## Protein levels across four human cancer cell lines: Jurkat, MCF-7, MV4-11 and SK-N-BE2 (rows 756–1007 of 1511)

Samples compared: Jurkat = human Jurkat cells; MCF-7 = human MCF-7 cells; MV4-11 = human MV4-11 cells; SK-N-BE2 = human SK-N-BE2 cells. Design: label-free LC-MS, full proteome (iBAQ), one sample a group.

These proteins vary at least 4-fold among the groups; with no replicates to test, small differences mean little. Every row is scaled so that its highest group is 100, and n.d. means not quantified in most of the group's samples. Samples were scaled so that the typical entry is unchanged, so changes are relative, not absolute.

CD59: Jurkat = 87, MCF-7 = 94, MV4-11 = 2, SK-N-BE2 = 100; IFI35: Jurkat = 93, MCF-7 = 7, MV4-11 = 100, SK-N-BE2 = 24; NDUFS7: Jurkat = 14, MCF-7 = 14, MV4-11 = 73, SK-N-BE2 = 100; SHTN1: Jurkat = 33, MCF-7 = 100, MV4-11 = 8, SK-N-BE2 = 2; SPC24: Jurkat = 62, MCF-7 = 66, MV4-11 = 21, SK-N-BE2 = 100; STAM: Jurkat = 100, MCF-7 = 89, MV4-11 = 23, SK-N-BE2 = 64; RFTN1: Jurkat = 17, MCF-7 = n.d., MV4-11 = 3, SK-N-BE2 = 100; ARFGAP3: Jurkat = 100, MCF-7 = 22, MV4-11 = 58, SK-N-BE2 = 38; TIMM23/TIMM23B: Jurkat = 12, MCF-7 = 8, MV4-11 = 100, SK-N-BE2 = 50; GDAP1: Jurkat = 39, MCF-7 = 15, MV4-11 = 22, SK-N-BE2 = 100; SIRPA/SIRPB1: Jurkat = 2, MCF-7 = n.d., MV4-11 = 100, SK-N-BE2 = 11; MRPL3: Jurkat = 22, MCF-7 = 30, MV4-11 = 100, SK-N-BE2 = 56; MFSD10: Jurkat = 6, MCF-7 = 44, MV4-11 = 100, SK-N-BE2 = 8; DDI2: Jurkat = 100, MCF-7 = 62, MV4-11 = 87, SK-N-BE2 = 18; BRI3BP: Jurkat = 76, MCF-7 = 13, MV4-11 = 100, SK-N-BE2 = 85; STING1: Jurkat = 35, MCF-7 = n.d., MV4-11 = 100, SK-N-BE2 = 6.
PACSIN1: Jurkat = 100, MCF-7 = 28, MV4-11 = n.d., SK-N-BE2 = 6; KBTBD11: Jurkat = 48, MCF-7 = 2, MV4-11 = 100, SK-N-BE2 = 33; ARFIP1: Jurkat = 51, MCF-7 = 100, MV4-11 = 21, SK-N-BE2 = 21; MPP1: Jurkat = 100, MCF-7 = 2, MV4-11 = 59, SK-N-BE2 = 8; HK2: Jurkat = 16, MCF-7 = 37, MV4-11 = 72, SK-N-BE2 = 100; CES1: Jurkat = n.d., MCF-7 = 11, MV4-11 = 100, SK-N-BE2 = 4; GPT2: Jurkat = 36, MCF-7 = 5, MV4-11 = 100, SK-N-BE2 = 28; SYNJ2BP: Jurkat = 67, MCF-7 = 100, MV4-11 = 13, SK-N-BE2 = 86; ALKBH4: Jurkat = 10, MCF-7 = 100, MV4-11 = 13, SK-N-BE2 = 21; EMILIN1: Jurkat = 4, MCF-7 = n.d., MV4-11 = n.d., SK-N-BE2 = 100; ACAP1: Jurkat = 87, MCF-7 = 60, MV4-11 = 100, SK-N-BE2 = 7; PELP1: Jurkat = 23, MCF-7 = 100, MV4-11 = 63, SK-N-BE2 = 72; PTGR2: Jurkat = 22, MCF-7 = 100, MV4-11 = 11, SK-N-BE2 = 12; SYK: Jurkat = n.d., MCF-7 = 14, MV4-11 = 100, SK-N-BE2 = 3; CTSG: Jurkat = 39, MCF-7 = 2, MV4-11 = 100, SK-N-BE2 = <1; HDHD2: Jurkat = 100, MCF-7 = 59, MV4-11 = 79, SK-N-BE2 = 23.
RPP25: Jurkat = 3, MCF-7 = 52, MV4-11 = 80, SK-N-BE2 = 100; RP2: Jurkat = 65, MCF-7 = 14, MV4-11 = 100, SK-N-BE2 = 42; COX7A2L: Jurkat = 17, MCF-7 = 67, MV4-11 = 100, SK-N-BE2 = 79; ARHGEF6: Jurkat = 97, MCF-7 = 15, MV4-11 = 100, SK-N-BE2 = 25; PPP6R1: Jurkat = 98, MCF-7 = 36, MV4-11 = 100, SK-N-BE2 = 24; SPC25: Jurkat = 100, MCF-7 = 64, MV4-11 = 18, SK-N-BE2 = 74; PSMC3IP: Jurkat = 100, MCF-7 = 9, MV4-11 = 13, SK-N-BE2 = 62; DLG1: Jurkat = 47, MCF-7 = 100, MV4-11 = 16, SK-N-BE2 = 49; CUX1: Jurkat = 41, MCF-7 = 100, MV4-11 = 18, SK-N-BE2 = 30; MRPL13: Jurkat = 19, MCF-7 = 58, MV4-11 = 100, SK-N-BE2 = 43; PGM5: Jurkat = 2, MCF-7 = 100, MV4-11 = <1, SK-N-BE2 = n.d.; MAPK13: Jurkat = 4, MCF-7 = 100, MV4-11 = n.d., SK-N-BE2 = n.d.; SCARB1: Jurkat = 2, MCF-7 = 75, MV4-11 = 25, SK-N-BE2 = 100; RCSD1: Jurkat = 63, MCF-7 = n.d., MV4-11 = 100, SK-N-BE2 = <1; NPEPL1: Jurkat = <1, MCF-7 = 100, MV4-11 = 11, SK-N-BE2 = n.d.; THNSL1: Jurkat = 33, MCF-7 = 100, MV4-11 = 14, SK-N-BE2 = 29.
FER: Jurkat = 31, MCF-7 = 100, MV4-11 = 12, SK-N-BE2 = 14; ESRP1: Jurkat = 5, MCF-7 = 100, MV4-11 = <1, SK-N-BE2 = n.d.; CTPS2: Jurkat = 8, MCF-7 = 100, MV4-11 = 30, SK-N-BE2 = 86; MYEF2: Jurkat = 85, MCF-7 = 56, MV4-11 = 2, SK-N-BE2 = 100; PTPN7: Jurkat = 69, MCF-7 = <1, MV4-11 = 100, SK-N-BE2 = 2; GNG10: Jurkat = 33, MCF-7 = 100, MV4-11 = 4, SK-N-BE2 = 32; TMEM126A: Jurkat = 17, MCF-7 = 19, MV4-11 = 77, SK-N-BE2 = 100; CYFIP2: Jurkat = 100, MCF-7 = 8, MV4-11 = 42, SK-N-BE2 = 5; MPZL1: Jurkat = 43, MCF-7 = 50, MV4-11 = 10, SK-N-BE2 = 100; KIF2C: Jurkat = 100, MCF-7 = 19, MV4-11 = 38, SK-N-BE2 = 41; CD1C: Jurkat = 4, MCF-7 = n.d., MV4-11 = 100, SK-N-BE2 = n.d.; DNASE2: Jurkat = 41, MCF-7 = 100, MV4-11 = 14, SK-N-BE2 = 33; MRPS12: Jurkat = 10, MCF-7 = 100, MV4-11 = 93, SK-N-BE2 = 79; NUCB1: Jurkat = 71, MCF-7 = 100, MV4-11 = 18, SK-N-BE2 = 98; BCL2: Jurkat = 17, MCF-7 = 37, MV4-11 = 100, SK-N-BE2 = 10; CAMK2D: Jurkat = 17, MCF-7 = 6, MV4-11 = 100, SK-N-BE2 = 93.
ARL6: Jurkat = 44, MCF-7 = 7, MV4-11 = 3, SK-N-BE2 = 100; ME1: Jurkat = 10, MCF-7 = 100, MV4-11 = 3, SK-N-BE2 = 94; OSTF1: Jurkat = 81, MCF-7 = 29, MV4-11 = 100, SK-N-BE2 = 8; CRLF3: Jurkat = 100, MCF-7 = 29, MV4-11 = 19, SK-N-BE2 = 10; IGSF3: Jurkat = 3, MCF-7 = 100, MV4-11 = <1, SK-N-BE2 = 64; XAB2: Jurkat = 38, MCF-7 = 20, MV4-11 = 34, SK-N-BE2 = 100; CACNA2D1: Jurkat = 8, MCF-7 = 10, MV4-11 = n.d., SK-N-BE2 = 100; PKP3: Jurkat = n.d., MCF-7 = 100, MV4-11 = 1, SK-N-BE2 = 2; MRPL58: Jurkat = 8, MCF-7 = 64, MV4-11 = 100, SK-N-BE2 = 47; GAR1: Jurkat = 4, MCF-7 = 25, MV4-11 = 100, SK-N-BE2 = 19; UPF2: Jurkat = 89, MCF-7 = 25, MV4-11 = 100, SK-N-BE2 = 16; SS18L1: Jurkat = 64, MCF-7 = 18, MV4-11 = 3, SK-N-BE2 = 100; RASSF2: Jurkat = 28, MCF-7 = 3, MV4-11 = 100, SK-N-BE2 = 3; CLASP1: Jurkat = 46, MCF-7 = 100, MV4-11 = 23, SK-N-BE2 = 99; FTSJ3: Jurkat = 85, MCF-7 = 100, MV4-11 = 54, SK-N-BE2 = 22; GRHL2: Jurkat = 24, MCF-7 = 100, MV4-11 = n.d., SK-N-BE2 = <1.
RFK: Jurkat = 100, MCF-7 = 44, MV4-11 = 18, SK-N-BE2 = 62; ASMTL: Jurkat = 67, MCF-7 = 79, MV4-11 = 100, SK-N-BE2 = 9; AKT1: Jurkat = 63, MCF-7 = 100, MV4-11 = 50, SK-N-BE2 = 23; SEPHS2: Jurkat = 29, MCF-7 = 66, MV4-11 = 100, SK-N-BE2 = 23; COG7: Jurkat = 41, MCF-7 = 100, MV4-11 = 23, SK-N-BE2 = 28; GAP43: Jurkat = n.d., MCF-7 = 5, MV4-11 = n.d., SK-N-BE2 = 100; ARF4: Jurkat = 18, MCF-7 = 100, MV4-11 = 4, SK-N-BE2 = 2; SLC27A3: Jurkat = 10, MCF-7 = 100, MV4-11 = 9, SK-N-BE2 = 8; RASAL3: Jurkat = 100, MCF-7 = 14, MV4-11 = 20, SK-N-BE2 = <1; CYP51A1: Jurkat = 6, MCF-7 = 83, MV4-11 = 15, SK-N-BE2 = 100; NDUFV3: Jurkat = 10, MCF-7 = 53, MV4-11 = 100, SK-N-BE2 = 82; DMAC2L: Jurkat = 17, MCF-7 = 29, MV4-11 = 100, SK-N-BE2 = 16; GIMAP5: Jurkat = 100, MCF-7 = 1, MV4-11 = 12, SK-N-BE2 = n.d.; LAT2: Jurkat = n.d., MCF-7 = n.d., MV4-11 = 100, SK-N-BE2 = 3; ZC3H11A: Jurkat = 100, MCF-7 = 21, MV4-11 = 67, SK-N-BE2 = 34; TMEM65: Jurkat = 25, MCF-7 = 64, MV4-11 = 10, SK-N-BE2 = 100.
HPCAL1: Jurkat = 43, MCF-7 = 9, MV4-11 = 75, SK-N-BE2 = 100; SPRY4: Jurkat = n.d., MCF-7 = 24, MV4-11 = n.d., SK-N-BE2 = 100; CD276: Jurkat = n.d., MCF-7 = 86, MV4-11 = 7, SK-N-BE2 = 100; ACE: Jurkat = <1, MCF-7 = 19, MV4-11 = <1, SK-N-BE2 = 100; MYO6: Jurkat = 27, MCF-7 = 100, MV4-11 = <1, SK-N-BE2 = 1; TPP1: Jurkat = 11, MCF-7 = 11, MV4-11 = 100, SK-N-BE2 = 12; INPP4B: Jurkat = n.d., MCF-7 = 100, MV4-11 = n.d., SK-N-BE2 = <1; CD74: Jurkat = n.d., MCF-7 = n.d., MV4-11 = 100, SK-N-BE2 = 1; DHTKD1: Jurkat = 9, MCF-7 = 100, MV4-11 = 5, SK-N-BE2 = 77; TXNRD2: Jurkat = 16, MCF-7 = 100, MV4-11 = 90, SK-N-BE2 = 84; GALNT2: Jurkat = 100, MCF-7 = 15, MV4-11 = 31, SK-N-BE2 = 92; ARMT1: Jurkat = 100, MCF-7 = 62, MV4-11 = 20, SK-N-BE2 = 15; FMNL1: Jurkat = 87, MCF-7 = 10, MV4-11 = 100, SK-N-BE2 = 42; HSD17B11: Jurkat = 29, MCF-7 = 24, MV4-11 = 92, SK-N-BE2 = 100; ANXA3: Jurkat = 57, MCF-7 = 100, MV4-11 = 10, SK-N-BE2 = 2; ICAM3: Jurkat = 100, MCF-7 = <1, MV4-11 = 15, SK-N-BE2 = <1.
TMEM263: Jurkat = 100, MCF-7 = 84, MV4-11 = 6, SK-N-BE2 = 87; AGAP3: Jurkat = 11, MCF-7 = 40, MV4-11 = 25, SK-N-BE2 = 100; PRKCH: Jurkat = 100, MCF-7 = 4, MV4-11 = 33, SK-N-BE2 = 16; ETS1: Jurkat = 100, MCF-7 = n.d., MV4-11 = 1, SK-N-BE2 = 9; FLI1: Jurkat = 100, MCF-7 = n.d., MV4-11 = 34, SK-N-BE2 = 4; SDR39U1: Jurkat = 92, MCF-7 = 13, MV4-11 = 100, SK-N-BE2 = 50; MAB21L1: Jurkat = 2, MCF-7 = 3, MV4-11 = 5, SK-N-BE2 = 100; RPP14: Jurkat = 40, MCF-7 = 100, MV4-11 = 21, SK-N-BE2 = 15; CBL: Jurkat = 78, MCF-7 = 24, MV4-11 = 26, SK-N-BE2 = 100; AUP1: Jurkat = 23, MCF-7 = 42, MV4-11 = 50, SK-N-BE2 = 100; UQCC2: Jurkat = 30, MCF-7 = 28, MV4-11 = 22, SK-N-BE2 = 100; MEF2D: Jurkat = 24, MCF-7 = 27, MV4-11 = 100, SK-N-BE2 = 39; MRPL4: Jurkat = 22, MCF-7 = 51, MV4-11 = 100, SK-N-BE2 = 69; NHERF2: Jurkat = 17, MCF-7 = 100, MV4-11 = 3, SK-N-BE2 = 28; ASL: Jurkat = 15, MCF-7 = 47, MV4-11 = 15, SK-N-BE2 = 100; HID1: Jurkat = 17, MCF-7 = 100, MV4-11 = 1, SK-N-BE2 = 10.
SLC25A4: Jurkat = 23, MCF-7 = 12, MV4-11 = 21, SK-N-BE2 = 100; S100P: Jurkat = 9, MCF-7 = 100, MV4-11 = n.d., SK-N-BE2 = n.d.; AP1S2: Jurkat = 13, MCF-7 = 8, MV4-11 = 100, SK-N-BE2 = 3; MB: Jurkat = 92, MCF-7 = 100, MV4-11 = 2, SK-N-BE2 = n.d.; CDKN2A: Jurkat = n.d., MCF-7 = n.d., MV4-11 = 4, SK-N-BE2 = 100; SLC44A2: Jurkat = 19, MCF-7 = 100, MV4-11 = 3, SK-N-BE2 = 5; ALAD: Jurkat = 34, MCF-7 = 36, MV4-11 = 100, SK-N-BE2 = 22; NCSTN: Jurkat = 22, MCF-7 = 79, MV4-11 = 100, SK-N-BE2 = 99; STK4: Jurkat = 100, MCF-7 = 23, MV4-11 = 84, SK-N-BE2 = 30; TMOD2: Jurkat = 18, MCF-7 = 8, MV4-11 = <1, SK-N-BE2 = 100; PRKAG1: Jurkat = 100, MCF-7 = 57, MV4-11 = 19, SK-N-BE2 = 16; OSBPL9: Jurkat = 48, MCF-7 = 100, MV4-11 = 9, SK-N-BE2 = 44; NAGA: Jurkat = 7, MCF-7 = 27, MV4-11 = 100, SK-N-BE2 = 39; PITHD1: Jurkat = 71, MCF-7 = 40, MV4-11 = 100, SK-N-BE2 = 20; ICAM2: Jurkat = 100, MCF-7 = <1, MV4-11 = 5, SK-N-BE2 = 47; PRP4K: Jurkat = 40, MCF-7 = 77, MV4-11 = 100, SK-N-BE2 = 25.
MAPRE3: Jurkat = 38, MCF-7 = 14, MV4-11 = 40, SK-N-BE2 = 100; GUSB: Jurkat = 27, MCF-7 = 37, MV4-11 = 100, SK-N-BE2 = 21; FNTA: Jurkat = 64, MCF-7 = 22, MV4-11 = 100, SK-N-BE2 = 58; PRKRIP1: Jurkat = 68, MCF-7 = 100, MV4-11 = 30, SK-N-BE2 = 19; MAPT: Jurkat = 65, MCF-7 = 100, MV4-11 = 8, SK-N-BE2 = 72; MLYCD: Jurkat = 15, MCF-7 = 100, MV4-11 = 56, SK-N-BE2 = 18; CD5: Jurkat = 100, MCF-7 = 1, MV4-11 = 7, SK-N-BE2 = 6; BUD23: Jurkat = 48, MCF-7 = 100, MV4-11 = 22, SK-N-BE2 = 74; ADD2: Jurkat = 2, MCF-7 = <1, MV4-11 = 100, SK-N-BE2 = 17; MRPL50: Jurkat = 14, MCF-7 = 49, MV4-11 = 100, SK-N-BE2 = 53; DUS3L: Jurkat = 100, MCF-7 = 23, MV4-11 = 93, SK-N-BE2 = 38; SEPTIN5: Jurkat = 39, MCF-7 = 13, MV4-11 = 11, SK-N-BE2 = 100; ISCU: Jurkat = 52, MCF-7 = 100, MV4-11 = 25, SK-N-BE2 = 63; SLC25A19: Jurkat = 18, MCF-7 = 9, MV4-11 = 100, SK-N-BE2 = 16; VPS37B: Jurkat = 100, MCF-7 = 24, MV4-11 = 18, SK-N-BE2 = 52; KPNA4: Jurkat = 87, MCF-7 = 84, MV4-11 = 100, SK-N-BE2 = 19.
FITM2: Jurkat = 14, MCF-7 = 100, MV4-11 = 6, SK-N-BE2 = 16; CADM1: Jurkat = 35, MCF-7 = 2, MV4-11 = 17, SK-N-BE2 = 100; PIP4K2A: Jurkat = 100, MCF-7 = 16, MV4-11 = 45, SK-N-BE2 = 59; SSH3: Jurkat = <1, MCF-7 = 100, MV4-11 = 23, SK-N-BE2 = <1; PALM2AKAP2: Jurkat = 100, MCF-7 = n.d., MV4-11 = 46, SK-N-BE2 = 4; RAB5IF: Jurkat = 23, MCF-7 = 13, MV4-11 = 100, SK-N-BE2 = 23; FKBP9: Jurkat = 2, MCF-7 = 44, MV4-11 = <1, SK-N-BE2 = 100; WDFY1: Jurkat = 22, MCF-7 = 14, MV4-11 = 100, SK-N-BE2 = 38; TCEAL4: Jurkat = 1, MCF-7 = 100, MV4-11 = n.d., SK-N-BE2 = 18; ZC3HAV1L: Jurkat = 75, MCF-7 = 16, MV4-11 = 48, SK-N-BE2 = 100; AKR1C1: Jurkat = 8, MCF-7 = 14, MV4-11 = 16, SK-N-BE2 = 100; TPM1: Jurkat = 16, MCF-7 = 100, MV4-11 = n.d., SK-N-BE2 = 95; BTK: Jurkat = 1, MCF-7 = 7, MV4-11 = 100, SK-N-BE2 = 5; MAGED1: Jurkat = 100, MCF-7 = 17, MV4-11 = n.d., SK-N-BE2 = 14; DOCK8: Jurkat = <1, MCF-7 = 7, MV4-11 = 100, SK-N-BE2 = 7; NMI: Jurkat = 68, MCF-7 = 9, MV4-11 = 100, SK-N-BE2 = 12.
GRK6: Jurkat = 100, MCF-7 = 18, MV4-11 = 44, SK-N-BE2 = 21; MGAT2: Jurkat = 22, MCF-7 = 16, MV4-11 = 100, SK-N-BE2 = 33; NECTIN1: Jurkat = 21, MCF-7 = 33, MV4-11 = 22, SK-N-BE2 = 100; MDC1: Jurkat = 16, MCF-7 = 100, MV4-11 = 31, SK-N-BE2 = 26; FAM210A: Jurkat = 28, MCF-7 = 41, MV4-11 = 100, SK-N-BE2 = 21; GATA3: Jurkat = 12, MCF-7 = 100, MV4-11 = n.d., SK-N-BE2 = 16; TAGLN3: Jurkat = <1, MCF-7 = 4, MV4-11 = n.d., SK-N-BE2 = 100; RAB37: Jurkat = 30, MCF-7 = <1, MV4-11 = 19, SK-N-BE2 = 100; GM2A: Jurkat = 14, MCF-7 = 85, MV4-11 = 100, SK-N-BE2 = 26; MTCH1: Jurkat = 16, MCF-7 = 34, MV4-11 = 100, SK-N-BE2 = 86; IGFBP2: Jurkat = 40, MCF-7 = 9, MV4-11 = 11, SK-N-BE2 = 100; ATP2A3: Jurkat = 100, MCF-7 = 60, MV4-11 = 42, SK-N-BE2 = 11; FAHD1: Jurkat = 10, MCF-7 = 59, MV4-11 = 23, SK-N-BE2 = 100; IRF8: Jurkat = n.d., MCF-7 = n.d., MV4-11 = 100, SK-N-BE2 = <1; NDC1: Jurkat = 44, MCF-7 = 18, MV4-11 = 100, SK-N-BE2 = 83; NFAT5: Jurkat = 1, MCF-7 = 22, MV4-11 = n.d., SK-N-BE2 = 100.
INF2: Jurkat = 65, MCF-7 = 100, MV4-11 = 22, SK-N-BE2 = 46; TES: Jurkat = 4, MCF-7 = 100, MV4-11 = <1, SK-N-BE2 = n.d.; TCF12: Jurkat = 100, MCF-7 = 9, MV4-11 = 20, SK-N-BE2 = 60; GTF3C4: Jurkat = 52, MCF-7 = 73, MV4-11 = 25, SK-N-BE2 = 100; PLCG2: Jurkat = 44, MCF-7 = 15, MV4-11 = 100, SK-N-BE2 = 8; LUC7L: Jurkat = 57, MCF-7 = 26, MV4-11 = 20, SK-N-BE2 = 100; VAV2: Jurkat = 9, MCF-7 = 100, MV4-11 = 33, SK-N-BE2 = 34; GSTT2B/GSTT2: Jurkat = 8, MCF-7 = 86, MV4-11 = 18, SK-N-BE2 = 100; MARCHF5: Jurkat = 71, MCF-7 = 25, MV4-11 = 100, SK-N-BE2 = 33; CTNNA2: Jurkat = 13, MCF-7 = 16, MV4-11 = 2, SK-N-BE2 = 100; CD2: Jurkat = 50, MCF-7 = 2, MV4-11 = <1, SK-N-BE2 = 100; YIF1B: Jurkat = 100, MCF-7 = 63, MV4-11 = 57, SK-N-BE2 = 22; CHAF1B: Jurkat = 100, MCF-7 = 11, MV4-11 = 38, SK-N-BE2 = 29; GNAQ: Jurkat = 100, MCF-7 = 13, MV4-11 = 43, SK-N-BE2 = 53; ARPP19: Jurkat = 100, MCF-7 = 56, MV4-11 = 16, SK-N-BE2 = 46; PTER: Jurkat = 100, MCF-7 = 26, MV4-11 = 57, SK-N-BE2 = 5.
KDSR: Jurkat = 51, MCF-7 = 100, MV4-11 = 45, SK-N-BE2 = 20; NUP98: Jurkat = 26, MCF-7 = 11, MV4-11 = 100, SK-N-BE2 = 35; PNKD: Jurkat = 21, MCF-7 = 18, MV4-11 = 100, SK-N-BE2 = 45; PACS1: Jurkat = 64, MCF-7 = 100, MV4-11 = 11, SK-N-BE2 = 48; LSR: Jurkat = <1, MCF-7 = 100, MV4-11 = n.d., SK-N-BE2 = n.d.; GNE: Jurkat = 100, MCF-7 = 2, MV4-11 = 40, SK-N-BE2 = 91; MEAK7: Jurkat = 11, MCF-7 = 100, MV4-11 = n.d., SK-N-BE2 = 54; EML2: Jurkat = 58, MCF-7 = 62, MV4-11 = 100, SK-N-BE2 = 5; VAV3: Jurkat = 100, MCF-7 = 4, MV4-11 = 7, SK-N-BE2 = 3; CDKN2D: Jurkat = 100, MCF-7 = n.d., MV4-11 = 16, SK-N-BE2 = 3; TMX3: Jurkat = 35, MCF-7 = 16, MV4-11 = 100, SK-N-BE2 = 41; AIDA: Jurkat = 24, MCF-7 = 33, MV4-11 = 18, SK-N-BE2 = 100; TFCP2: Jurkat = 46, MCF-7 = <1, MV4-11 = 100, SK-N-BE2 = 71; MAP7D1: Jurkat = 57, MCF-7 = 7, MV4-11 = 33, SK-N-BE2 = 100; BOLA1: Jurkat = 46, MCF-7 = 100, MV4-11 = 18, SK-N-BE2 = 31; BRF1: Jurkat = 6, MCF-7 = 41, MV4-11 = 100, SK-N-BE2 = 92.
SLC25A12: Jurkat = 17, MCF-7 = 9, MV4-11 = 31, SK-N-BE2 = 100; SDSL: Jurkat = 13, MCF-7 = 100, MV4-11 = 17, SK-N-BE2 = 11; PIR: Jurkat = n.d., MCF-7 = 73, MV4-11 = 8, SK-N-BE2 = 100; NHSL2: Jurkat = 6, MCF-7 = <1, MV4-11 = n.d., SK-N-BE2 = 100; ATP2B1: Jurkat = 10, MCF-7 = 100, MV4-11 = 7, SK-N-BE2 = 7; LAD1: Jurkat = n.d., MCF-7 = 100, MV4-11 = <1, SK-N-BE2 = 1; MVK: Jurkat = 53, MCF-7 = 100, MV4-11 = 20, SK-N-BE2 = 81; PRCC: Jurkat = 23, MCF-7 = 58, MV4-11 = 24, SK-N-BE2 = 100; PECAM1: Jurkat = 100, MCF-7 = <1, MV4-11 = 95, SK-N-BE2 = 18; NEBL: Jurkat = 2, MCF-7 = 100, MV4-11 = n.d., SK-N-BE2 = n.d.; PHF23: Jurkat = 51, MCF-7 = 100, MV4-11 = 22, SK-N-BE2 = 24; PPP2R5A: Jurkat = 83, MCF-7 = 46, MV4-11 = 100, SK-N-BE2 = 21; AKAP12: Jurkat = 10, MCF-7 = 3, MV4-11 = <1, SK-N-BE2 = 100; EFEMP1: Jurkat = 10, MCF-7 = 100, MV4-11 = n.d., SK-N-BE2 = <1; SLC25A24: Jurkat = 50, MCF-7 = 100, MV4-11 = 98, SK-N-BE2 = 4; SYN2: Jurkat = <1, MCF-7 = 75, MV4-11 = n.d., SK-N-BE2 = 100.
OCIAD2: Jurkat = 95, MCF-7 = 22, MV4-11 = 18, SK-N-BE2 = 100; RANGRF: Jurkat = 100, MCF-7 = 5, MV4-11 = 38, SK-N-BE2 = 32; DOK2: Jurkat = 19, MCF-7 = n.d., MV4-11 = 100, SK-N-BE2 = 1; MYO1D: Jurkat = 18, MCF-7 = 100, MV4-11 = 6, SK-N-BE2 = 6; YAP1: Jurkat = 11, MCF-7 = 100, MV4-11 = 12, SK-N-BE2 = 14; RNF7: Jurkat = 53, MCF-7 = 23, MV4-11 = 65, SK-N-BE2 = 100; FANCD2: Jurkat = 71, MCF-7 = 33, MV4-11 = 9, SK-N-BE2 = 100; SPART: Jurkat = 31, MCF-7 = 21, MV4-11 = 100, SK-N-BE2 = 29; OPA3: Jurkat = 43, MCF-7 = 29, MV4-11 = 100, SK-N-BE2 = 14; HSD17B7: Jurkat = 90, MCF-7 = 17, MV4-11 = 13, SK-N-BE2 = 100; PON2: Jurkat = 5, MCF-7 = 100, MV4-11 = 7, SK-N-BE2 = 29; SFXN4: Jurkat = 11, MCF-7 = 45, MV4-11 = 100, SK-N-BE2 = 16.